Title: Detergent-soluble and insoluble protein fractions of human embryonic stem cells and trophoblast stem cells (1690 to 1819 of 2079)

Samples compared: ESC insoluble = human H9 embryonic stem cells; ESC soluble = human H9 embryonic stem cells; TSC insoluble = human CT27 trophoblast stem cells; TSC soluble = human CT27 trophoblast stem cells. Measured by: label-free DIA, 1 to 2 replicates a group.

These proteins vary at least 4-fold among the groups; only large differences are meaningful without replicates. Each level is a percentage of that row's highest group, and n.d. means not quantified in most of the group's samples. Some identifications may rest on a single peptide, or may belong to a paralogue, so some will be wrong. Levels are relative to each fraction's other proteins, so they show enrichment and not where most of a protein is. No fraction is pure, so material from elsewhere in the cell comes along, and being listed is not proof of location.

Symbol	ESC insoluble	ESC soluble	TSC insoluble	TSC soluble
TTF2	100	23	54	n.d.
LRRC40	96	100	21	33
NOL8	100	3	24	20
AUP1	20	37	41	100
ANKRD46	19	23	10	100
PNPLA6	42	13	100	81
SLC12A4	5	17	32	100
BMP2K	29	11	100	15
AGK	23	78	n.d.	100
H1-2	100	6	n.d.	13
GOLPH3	2	63	n.d.	100
PBDC1	17	100	n.d.	31
CRAT	5	3	100	71
CDC123	100	92	n.d.	9
EPS8L2	41	6	100	91
PTCD1	19	37	56	100
CEMIP2	5	23	45	100
BCL7B	56	8	100	19
RPUSD3	55	16	100	49
ATRX	100	13	34	8
GPT2	100	89	n.d.	6
SYF2	53	11	100	18
UBN2	100	15	45	23
TFAP4	100	19	n.d.	n.d.
PLBD2	23	100	45	74
WDHD1	96	100	15	40
FIS1	10	100	12	72
HMGCR	11	53	n.d.	100
CNN1	100	99	n.d.	17
CHD1L	100	35	18	10
CBL	43	100	7	21
PCDH1	54	100	23	48
TMTC3	18	51	24	100
S100A4	38	23	23	100
HSPA14	80	100	17	29
APP	98	100	18	76
SLC4A7	51	42	9	100
TIGAR	20	100	n.d.	50
PATZ1	42	30	100	4
MRPS24	17	66	n.d.	100
ZNF143	67	20	100	n.d.
SVIP	5	10	35	100
ABHD11	43	22	84	100
CRABP2	19	100	n.d.	n.d.
RPL22L1	25	100	n.d.	15
MSL1	100	14	45	8
RETREG3	25	60	28	100
NPLOC4	16	70	17	100
UBE2C	9	100	n.d.	n.d.
PPP6R3	5	100	n.d.	63
PHF2	100	11	99	13
SLC35B2	15	68	33	100
ACAD9	20	57	88	100
EHHADH	4	n.d.	100	87
CDC6	100	27	n.d.	3
WLS	n.d.	n.d.	23	100
SNX18	22	23	100	98
IVD	45	100	n.d.	18
DST	4	30	16	100
DEGS1	n.d.	36	14	100
SKA3	100	69	11	10
SLC52A2	n.d.	24	22	100
CAAP1	64	23	100	26
MMTAG2	69	23	100	64
LONP2	7	14	58	100
BRD7	86	20	100	7
JARID2	100	28	25	5
NSRP1	46	12	100	38
PRIM2	41	100	8	22
DHX33	100	30	61	13
ZCCHC3	100	53	n.d.	6
PKN1	100	96	12	11
THEM4	7	7	29	100
PAIP1	7	100	n.d.	77
DNAJC2	100	88	78	21
ERBB2	78	100	n.d.	6
PPP2R5D	100	99	25	49
TUSC3	n.d.	15	24	100
PBX2	96	21	100	17
CROT	n.d.	n.d.	6	100
TMEM209	95	19	100	41
ESS2	80	8	100	7
UBE2G1	n.d.	100	n.d.	23
ZMYM4	100	36	22	34
BUD23	100	43	55	12
THUMPD3	100	44	n.d.	9
PFKM	79	100	9	42
SORT1	n.d.	39	23	100
NAA50	79	100	20	54
CCDC51	14	46	9	100
ARID2	75	46	100	15
DOCK7	40	20	100	46
MSI1	100	33	8	n.d.
SPNS1	11	43	21	100
UHRF2	92	4	100	29
CNPY3	4	100	n.d.	83
GLUL	15	100	n.d.	40
TERF2	40	10	100	18
PIGBOS1	n.d.	18	n.d.	100
ARID1B	100	28	39	23
TSN	n.d.	100	n.d.	11
RUNX1	n.d.	n.d.	100	5
NSD3	77	6	100	8
PGM1	16	100	8	89
PALLD	16	15	63	100
GOLIM4	17	48	33	100
TOR1B	n.d.	28	6	100
ZBTB10	25	2	100	54
TRAPPC3	48	95	24	100
ACHE	n.d.	n.d.	100	21
FERMT2	68	100	17	38
ESYT2	23	47	39	100
PTK7	40	100	n.d.	2
BAD	n.d.	17	24	100
GDE1	14	24	30	100
CARS2	17	20	41	100
GMDS	100	65	n.d.	16
RAD51AP1	100	24	37	n.d.
ZNF24	100	9	46	n.d.
PREP	41	100	7	50
NHERF2	6	25	59	100
SELENOS	n.d.	28	20	100
STAM	20	62	34	100
DAPK1	100	20	33	<1
GOLGA5	15	34	49	100
CCDC9	92	7	100	27
MEN1	100	17	66	19
INO80	49	n.d.	100	8
KLHDC7A	100	97	n.d.	21
MRPL34	18	77	n.d.	100